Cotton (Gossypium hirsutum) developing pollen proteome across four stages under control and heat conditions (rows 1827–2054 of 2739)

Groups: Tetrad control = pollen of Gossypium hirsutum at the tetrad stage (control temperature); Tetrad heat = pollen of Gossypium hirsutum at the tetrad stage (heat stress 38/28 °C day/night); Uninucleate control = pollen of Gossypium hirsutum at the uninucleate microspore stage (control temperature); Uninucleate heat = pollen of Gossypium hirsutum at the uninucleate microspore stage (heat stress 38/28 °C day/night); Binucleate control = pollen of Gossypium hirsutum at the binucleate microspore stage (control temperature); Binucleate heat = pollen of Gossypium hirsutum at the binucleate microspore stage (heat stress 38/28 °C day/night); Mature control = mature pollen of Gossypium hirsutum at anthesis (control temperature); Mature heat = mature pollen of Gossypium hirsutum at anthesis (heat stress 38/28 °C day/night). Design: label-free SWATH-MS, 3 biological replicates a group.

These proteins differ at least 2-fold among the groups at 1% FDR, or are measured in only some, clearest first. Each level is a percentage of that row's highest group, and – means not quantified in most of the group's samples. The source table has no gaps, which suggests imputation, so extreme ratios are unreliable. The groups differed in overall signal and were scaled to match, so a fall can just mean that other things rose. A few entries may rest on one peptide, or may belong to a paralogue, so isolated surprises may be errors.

Symbol	Description	Tetrad control	Tetrad heat	Uninucleate control	Uninucleate heat	Binucleate control	Binucleate heat	Mature control	Mature heat
LOC107952069	COP1-interactive protein 1	82	100	6	25	45	35	27	21
LOC107943053	ATP synthase subunit delta', mitochondrial	86	40	43	31	27	38	98	100
LOC107953160	Nuclear speckle splicing regulatory protein 1	100	55	42	32	21	26	15	10
LOC107935273	Lysosomal Pro-X carboxypeptidase	37	49	31	33	100	48	27	32
LOC107903807	Fructose-bisphosphate aldolase	38	27	65	60	100	100	93	90
LOC107945204	30-kDa cleavage and polyadenylation specificity factor 30 isoform X1	97	100	31	28	18	22	89	96
A0A1U8MHW8		38	28	27	34	32	33	99	100
LOC107924513	N-terminal acetyltransferase A complex catalytic subunit NAA10	73	86	60	57	42	15	78	100
LOC107924924	GDSL esterase/lipase At5g45920	34	21	74	42	100	92	58	55
LOC107960131	Gamma-soluble NSF attachment protein	35	32	48	66	63	100	16	19
LOC107954824	NADH dehydrogenase [ubiquinone] iron-sulfur protein 1, mitochondrial	35	45	34	34	42	38	91	100
RHM3	UDP-glucose 4,6-dehydratase	21	28	67	71	61	76	82	100
LOC107919875	Tryptophan synthase	100	71	70	59	35	37	28	24
LOC107957149	Ureidoglycolate hydrolase-like	65	19	100	80	11	18	29	12
LOC107887098	ATP synthase subunit gamma, mitochondrial	41	43	30	28	33	43	100	84
LOC107910051	Outer mitochondrial transmembrane helix translocase isoform X3	45	50	100	22	27	30	16	9
A0A1U8JA26		87	97	62	100	98	66	14	21
LOC107893403	40S ribosomal protein S14-3	100	70	44	37	28	27	30	38
LOC107939038	Far upstream element-binding protein 2	100	32	59	24	11	17	11	22
LOC107933011	3-hydroxyisobutyryl-CoA hydrolase	43	23	44	44	100	73	86	96
LOC107900061	H(+)-transporting two-sector ATPase	100	55	40	14	11	20	40	44
LOC107902028	NADH dehydrogenase [ubiquinone] 1 beta subcomplex subunit 9	100	54	43	39	26	32	47	49
LOC107933969	Ribosomal protein	100	79	34	32	25	17	73	67
LOC107953786	glucan endo-1,3-beta-D-glucosidase	100	99	12	19	10	6	10	40
LOC107919902	Uclacyanin-3	21	10	49	39	87	46	81	100
LOC107963773	Tubulin beta chain	17	49	27	20	80	100	28	37
LOC107958303	Proteasome subunit alpha type	56	37	100	39	44	39	24	26
LOC107907036	17.6 kDa class II heat shock protein	100	47	58	28	10	16	21	60
LOC107943654	Glycerol-3-phosphate dehydrogenase	21	47	22	49	49	58	89	100
LOC107945584	Eukaryotic translation initiation factor 4G isoform X2	100	91	54	56	35	27	25	28
LOC107945161	Phospholipase A-2-activating protein	36	68	76	100	91	97	31	25
ALDH	Mitochondrial aldehyde dehydrogenase	27	23	29	27	82	100	9	27
LOC107937272	Chloroplastic import inner membrane translocase subunit HP30-2	100	55	25	31	13	23	19	17
A0A1U8LPB7		10	10	27	26	24	39	100	68
LOC107961968	Probable dolichyl-diphosphooligosaccharide--protein glycosyltransferase subunit 3B	41	64	61	100	36	56	25	24
LOC107950546	THO complex subunit 7A	100	76	55	47	21	29	25	39
LOC107892194	Glucose-6-phosphate 1-dehydrogenase	40	40	56	100	14	6	88	66
LOC107933838	Probable nucleolar protein 5-2	40	100	49	53	42	48	19	16
LOC107917747	Malate dehydrogenase	69	40	44	28	63	43	97	100
LOC107924906	NAD(P)H dehydrogenase (quinone)	11	16	28	16	100	40	74	43
LOC107891462	Protein groES	100	68	31	42	14	24	11	14
LOC107950584	Protein BOLA2-like	46	28	85	100	59	82	20	24
G1JRK6	Sucrose synthase	31	9	39	17	66	36	100	88
LOC107899428	Fructose-bisphosphate aldolase	30	23	38	27	52	36	100	81
LOC107955282	Chloroplastic group IIB intron splicing facilitator CRS2-B, chloroplastic	6	7	71	6	77	9	100	32
LOC107937982	DNA replication licensing factor MCM5	64	100	16	16	17	9	13	15
LOC107894865	Probable aldo-keto reductase 1	100	65	62	44	37	34	36	32
LOC107962718	Phosphotransferase	22	17	57	100	29	45	6	12
LOC107887329	Reticulon-like protein	32	61	36	100	40	75	13	12
LOC107912942	Delta(3,5)-Delta(2,4)-dienoyl-CoA isomerase, peroxisomal	91	47	100	99	85	57	14	26
A0A1U8IYM1		100	92	38	44	39	32	14	11
LOC107920754	Reactive Intermediate Deaminase A, chloroplastic	39	49	37	55	81	99	100	98
LOC107924061	Cathepsin B-like protease 3 isoform X2	19	19	21	14	100	53	43	23
LOC107962605	Methyl-CpG-binding domain-containing protein 11	100	39	15	8	18	21	25	19
LOC107903525	Universal stress protein PHOS32 isoform X1	100	41	43	43	29	29	11	13
LOC107917980	Prolyl endopeptidase	7	21	12	27	100	64	23	22
LOC107961827	Mitotic spindle checkpoint protein MAD1 isoform X1	66	100	31	20	24	27	41	36
LOC107936995	NADP-dependent D-sorbitol-6-phosphate dehydrogenase-like	44	33	34	27	34	39	100	97
LOC107945507	RNA helicase	94	100	67	67	44	38	17	28
LOC107888669	Glutaredoxin	29	36	39	47	42	87	75	100
LOC107913171	Single-stranded DNA-binding protein	100	78	48	43	19	13	13	9
A0A1U8N6U5		91	84	78	100	35	56	36	35
LOC107905624	(S)-8-oxocitronellyl enol synthase CYC2	17	19	31	36	67	100	10	19
LOC107943709	Oxysterol-binding protein-related protein 3A	48	72	60	67	100	92	60	20
A0A1U8JB23		43	100	46	77	27	26	13	19
A0A1U8JQY1		100	41	44	11	14	11	8	11
LOC107953894	Aminopeptidase	18	69	21	43	100	60	80	60
LOC107923906	tripeptidyl-peptidase II	21	48	34	42	100	81	71	64
LOC107893548	Isocitrate dehydrogenase [NADP]	29	12	69	48	44	44	100	91
LOC107904771	Transmembrane protein	100	68	11	34	28	36	29	32
LOC107893427	40S ribosomal protein S12	100	51	49	37	36	29	29	31
LOC107940155	Programmed cell death protein 4	100	76	7	11	27	14	20	46
LOC107929851	17.1 kDa class II heat shock protein	44	44	18	28	20	34	45	100
LOC107910269	Lysine--tRNA ligase	100	89	75	76	41	45	29	17
LOC107893744	Plant/F25P12-18 protein	35	17	46	38	100	83	7	6
LOC107922729	riboflavin kinase	55	43	86	72	100	96	33	20
LOC107928530	Pyruvate kinase	50	61	86	100	47	49	35	25
A0A1U8LTI2		11	12	34	47	14	42	58	100
I1T4T6	Sucrose synthase	18	92	51	50	80	100	18	17
LOC107947792	40S ribosomal protein S10-1	100	82	56	45	40	31	51	41
LOC107952773	Mesoderm development candidate 2	55	44	52	100	20	25	93	95
LOC107920102	adenylate kinase	27	24	21	10	20	16	65	100
LOC107930395	MO25-like protein At5g47540	61	100	41	45	26	32	15	27
LOC107918405	Indole-3-acetic acid-amido synthetase GH3.17	16	11	19	16	36	29	100	95
LOC107924402	Citrate synthase	26	24	32	43	27	59	100	60
A0A1U8HQS3		15	21	47	84	53	68	89	100
LOC107917799	Polyadenylate-binding protein RBP45C	100	57	44	27	25	21	22	32
LOC107920233	Glycine-rich RNA-binding protein RZ1A	100	63	37	31	24	15	19	7
LOC107929168	3-isopropylmalate dehydratase large subunit, chloroplastic	82	78	100	73	62	8	30	47
LOC107926742	RNA-binding protein 42	100	72	26	27	17	8	15	6
LOC107920751	GDSL esterase/lipase CPRD49	66	56	88	100	40	30	9	86
LOC107905901	Probable carboxylesterase SOBER1-like	100	74	63	49	33	38	18	21
LOC107899636	29 kDa ribonucleoprotein A, chloroplastic-like	59	26	100	64	29	15	24	12
LOC107948717	UBP1-associated protein 2C	100	75	44	31	26	15	22	61
LOC107936251	60S ribosomal protein L14-1	100	73	38	24	30	25	32	30
LOC107909070	26S proteasome non-ATPase regulatory subunit 8 homolog A	42	43	100	92	30	34	15	9
LOC107926280	RNA-binding KH domain-containing protein PEPPER isoform X1	100	71	55	54	20	24	19	13
LOC107940325	26S proteasome non-ATPase regulatory subunit 14 homolog	95	54	100	72	58	64	19	30
LOC107920180	Phospho-2-dehydro-3-deoxyheptonate aldolase	62	100	33	50	24	32	20	12
LOC107928880	Histone deacetylase	63	83	100	79	30	41	20	10
LOC107890510	Protein transport protein SEC23	20	27	74	100	47	47	18	23
LOC107948231	RNA helicase	71	58	37	33	25	18	100	63
LOC107927132	Mitochondrial dicarboxylate/tricarboxylate transporter DTC	43	46	34	100	48	45	15	10
LOC107892221	Glycerol-3-phosphate dehydrogenase [NAD(+)]	100	15	7	30	65	79	84	92
LOC107910658	PHD finger protein ALFIN-LIKE	54	78	100	69	38	17	17	22
LOC107906055	U6 snRNA-associated Sm-like protein LSm1	97	59	100	52	16	52	12	13
LOC107948972	Probable uridine nucleosidase 2 isoform X1	80	37	100	50	38	37	28	23
LOC107923952	Actin-related protein 2/3 complex subunit 5	100	66	55	50	13	29	61	85
CBP1	Chlorophyll a-b binding protein, chloroplastic	12	15	23	22	30	39	100	91
LOC107898491	Succinate dehydrogenase [ubiquinone] iron-sulfur subunit, mitochondrial	100	81	52	67	43	56	30	16
LOC107920379	DNA damage-inducible protein 1-like	69	63	85	71	100	98	13	29
LOC107931933	60S acidic ribosomal protein P2A	100	68	36	25	41	13	21	11
LOC107929374	RGG repeats nuclear RNA binding protein A	100	54	26	26	17	17	18	23
LOC107908940	GTP cyclohydrolase II	100	93	80	55	34	19	23	30
LOC107903159	Carbonic anhydrase	14	15	9	9	20	25	100	45
LOC107942814	Pyruvate kinase	17	32	16	25	24	37	100	65
LOC107945034	Universal stress protein PHOS32	22	13	100	76	71	61	8	9
LOC107895276	Thioredoxin	21	12	51	42	100	77	66	80
LOC107888724	NADPH-dependent aldo-keto reductase, chloroplastic	41	32	30	29	40	45	94	100
A0A1U8JHB6		29	31	38	60	36	45	100	93
CHS2	Chalcone synthase	23	21	28	32	100	50	16	8
LOC107926245	valine--tRNA ligase	18	61	53	61	100	99	55	66
LOC107926034	40S ribosomal protein S17	100	68	34	30	23	22	13	11
LOC107922521	Ribonuclease P protein subunit p25-like protein isoform X1	100	81	29	31	31	27	24	17
LOC107916181	Peroxisomal fatty acid beta-oxidation multifunctional protein MFP2	18	20	24	34	77	100	48	53
LOC107891528	Uncharacterized protein At2g27730, mitochondrial	100	83	40	43	9	48	38	45
LOC107900511	Aspartate aminotransferase	63	40	38	34	70	78	100	78
LOC107963813	Ribulose bisphosphate carboxylase small subunit, chloroplastic	52	20	100	32	60	55	7	9
A0A1U8HTI2		28	71	79	100	45	49	65	51
LOC107914459	Probable carboxylesterase 18	17	11	31	40	100	46	24	14
LOC107940966	Aspartate aminotransferase-like	44	43	93	96	100	90	25	32
LOC107950404	Cinnamoyl-CoA reductase 1	89	51	100	95	54	50	21	17
LOC107946107	ATP-dependent Clp protease proteolytic subunit	100	67	59	50	36	27	16	15
LOC107899410	Phosphatidylglycerol/phosphatidylinositol transfer protein DDB_G0282179	97	63	100	54	26	20	34	56
LOC107900528	Clathrin heavy chain	17	37	21	20	43	52	58	100
LOC107957056	Non-specific lipid-transfer protein	31	11	100	82	45	24	34	31
LOC107951495	Sedoheptulose-1,7-bisphosphatase, chloroplastic	22	15	64	41	74	30	100	69
A0A385CI31		60	61	93	100	66	89	32	32
LOC107910534	Methyltransferase-like protein 13	24	17	61	85	100	48	48	49
GT1	Trihelix transcription factor	100	85	45	37	17	9	24	25
LOC107929365	Uncharacterized protein isoform X2	100	100	50	49	31	31	17	25
LOC107928928	Squalene synthase	8	21	21	16	71	100	27	15
LOC107901343	ATPase family AAA domain-containing protein 3C	61	69	15	30	26	36	89	100
LOC107929630	10 kDa chaperonin 1, chloroplastic	83	64	100	92	79	85	18	19
LOC107925923	hydroxymethylglutaryl-CoA lyase	58	58	69	100	74	90	30	20
LOC107914190	glutathione transferase	80	52	99	98	100	97	21	10
LOC107886475	ATP citrate synthase	21	36	62	100	53	69	48	17
LOC107948536	V-type proton ATPase subunit C	11	30	49	54	56	73	100	85
LOC107920245	26S proteasome regulatory subunit 6B homolog	87	59	100	72	47	33	18	42
LOC107953094	Uncharacterized protein	19	16	23	14	100	89	42	83
LOC107952016	alcohol dehydrogenase	27	33	28	34	96	100	53	48
LOC107905303	Phenylalanine ammonia-lyase	29	62	32	70	100	48	21	19
LOC107959074	Probable NOT transcription complex subunit VIP2 isoform X5	100	60	58	50	19	13	18	17
LOC107889147	Topless-related protein 1 isoform X2	57	100	87	68	45	37	21	30
A0A1U8KSA8		100	80	17	30	18	25	11	20
LOC107959895	Prohibitin	100	58	47	45	35	43	40	37
LOC107922705	RING-type E3 ubiquitin transferase	78	100	27	30	22	24	38	44
A0A1U8PC43		12	26	20	30	30	26	100	100
LOC107891511	NADH dehydrogenase [ubiquinone] 1 alpha subcomplex subunit 12	56	36	26	25	36	31	81	100
LOC107911691	Glucosidase II subunit alpha	58	88	51	49	32	39	100	80
LOC107894362	Mitochondrial Rho GTPase	43	100	49	60	53	56	22	25
PFN2	Profilin	80	78	85	81	90	100	55	15
LOC107898212	thioredoxin-dependent peroxiredoxin	76	72	65	68	100	66	35	36
LOC107935595	Peptidase S9 prolyl oligopeptidase catalytic domain-containing protein	26	36	25	43	100	67	61	56
LOC107941344	Ras GTPase-activating protein-binding protein 2-like	100	58	43	49	13	18	19	16
LOC107924412	Cysteine synthase	100	86	35	39	34	47	46	56
LOC121202806	14-3-3-like protein D isoform X1	67	54	80	63	100	84	38	23
LOC107922793	V-type proton ATPase subunit C	24	21	24	27	52	55	98	100
LOC107928893	Protein CYPRO4	16	21	11	27	27	34	100	70
LOC107924547	DeSI-like protein At4g17486	100	58	78	61	38	39	19	22
A0A1U8NDY4		100	84	50	51	35	32	23	19
LOC107913961	Large ribosomal subunit protein uL18c	100	47	9	26	28	15	52	56
LOC107954335	dihydropyrimidinase	14	14	37	24	55	36	89	100
LOC107897353	Malic enzyme	20	25	100	59	33	33	12	13
LOC107940215	Tryptophan synthase alpha chain isoform X2	100	67	52	47	32	37	34	23
LOC107913361	COMPASS-like H3K4 histone methylase component WDR5A	100	88	52	51	32	24	36	20
A0A1U8HI02		100	62	46	31	14	12	25	21
LOC107897060	Bis(5'-adenosyl)-triphosphatase	100	72	97	69	16	42	32	29
LOC107901415	Long chain acyl-CoA synthetase 9, chloroplastic	14	37	14	38	34	54	100	15
LOC107908720	phosphopyruvate hydratase	26	17	18	60	25	27	94	100
LOC107916832	PSME3-interacting protein	100	47	47	31	14	12	12	13
LOC107929677	Carboxypeptidase	25	22	100	61	71	45	26	19
LOC107899760	TBCC domain-containing protein 1	22	41	49	41	53	58	100	81
LOC107953580	glutamate-1-semialdehyde 2,1-aminomutase	94	77	87	82	100	97	36	36
LOC107913586	26S proteasome regulatory subunit 4 homolog B	78	90	100	65	63	74	38	20
LOC107961526	Transcriptional corepressor LEUNIG_HOMOLOG isoform X1	100	77	93	70	14	19	15	25
A0A1U8KRE3		100	53	48	18	21	9	22	18
LOC107915754	Heat shock 70 kDa protein 17	8	11	9	8	12	75	100	87
LOC107946216	Uncharacterized protein isoform X1	100	70	38	31	21	13	44	42
LOC107959636	N-acetyl-D-glucosamine kinase	15	38	41	36	43	23	68	100
LOC107960076	Uncharacterized protein At4g28440	55	24	66	37	59	57	100	90
LOC107926030	2-oxoglutarate dehydrogenase, mitochondrial	72	96	97	97	78	100	39	19
LOC107946389	Cell division topological specificity factor homolog, chloroplastic	73	100	21	54	16	14	15	18
LOC107928968	Armadillo repeat-containing protein 6	32	44	23	45	58	74	100	89
LOC107932538	Microtubule-associated protein RP/EB family member 1C	100	62	9	9	10	12	10	35
LOC107955620	phosphoserine transaminase	42	26	38	30	51	35	84	100
LOC107918283	Uncharacterized protein LOC107918283	39	29	36	20	34	22	100	17
LOC107901902	oligopeptidase A	28	39	27	33	41	35	80	100
LOC107933490	Glutamate dehydrogenase	63	56	100	97	38	42	62	46
LOC107927760	DUF7081 domain-containing protein	72	100	52	40	62	33	31	18
LOC107904614	tripeptidyl-peptidase II	22	56	51	53	100	80	59	67
LOC107950509	Chaperone protein dnaJ GFA2, mitochondrial	100	73	37	34	20	26	41	11
LOC107949052	Succinate dehydrogenase subunit 6, mitochondrial	49	36	21	32	46	41	100	85
A0A1U8MUY4		47	100	22	46	21	31	25	23
A0A1U8JC11		74	38	100	31	16	18	49	40
LMWHSP6	17.6 kDa class I heat shock protein 2-like	53	44	21	37	33	84	37	100
LOC107897202	Pyridoxal 5'-phosphate synthase-like subunit PDX1.2	40	39	69	100	32	52	27	38
LOC107952833	Activator of 90 kDa heat shock protein ATPase homolog	50	62	75	100	38	56	31	48
LOC107915691	cAMP-regulated phosphoprotein 21 isoform X1	85	55	31	37	12	36	80	100
LOC107916660	pyridoxal kinase	83	40	100	90	68	56	36	31
LOC107901650	ER membrane protein complex subunit 4	29	45	73	78	72	100	31	15
LOC107912538	peptidylprolyl isomerase	37	46	30	46	29	44	75	100
A0A1U8L9K0		100	61	44	34	26	10	14	27
LOC107949073	50S ribosomal protein L12, chloroplastic	100	46	25	15	17	18	32	45
LOC107951450	Probable N-succinyldiaminopimelate aminotransferase DapC	86	52	83	100	55	48	24	27
LOC107891125	DnaJ protein P58IPK homolog	25	52	28	84	27	53	100	87
LOC107947034	LOW QUALITY PROTEIN: nuclear pore complex protein NUP98A	100	76	42	36	26	21	14	26
LOC107922788	60S ribosomal protein L23	100	73	42	44	46	37	69	64
LOC107928649	Electron transfer flavoprotein subunit alpha	53	36	100	91	55	62	37	40
LOC107914251	Monothiol glutaredoxin-S15, mitochondrial	90	58	28	9	57	52	97	100
LOC107958770	threonine synthase	39	33	48	45	36	44	100	99
LOC107898976	Uncharacterized protein At4g28440	100	88	51	43	14	10	44	27
LOC107949601	glutamate-1-semialdehyde 2,1-aminomutase	91	91	70	96	100	98	33	39
LOC107957801	GEM-like protein 1	74	55	44	40	92	100	13	13
LOC107959740	23 kDa subunit of oxygen evolving system of photosystem II	11	12	9	18	100	18	25	43
LOC107906437	Protein RAE1	100	38	31	36	18	16	20	26
LOC107891143	Cell division cycle protein 48 homolog	58	100	51	75	60	47	45	19
LOC107908706	60S acidic ribosomal protein P2A	100	66	32	26	20	11	34	26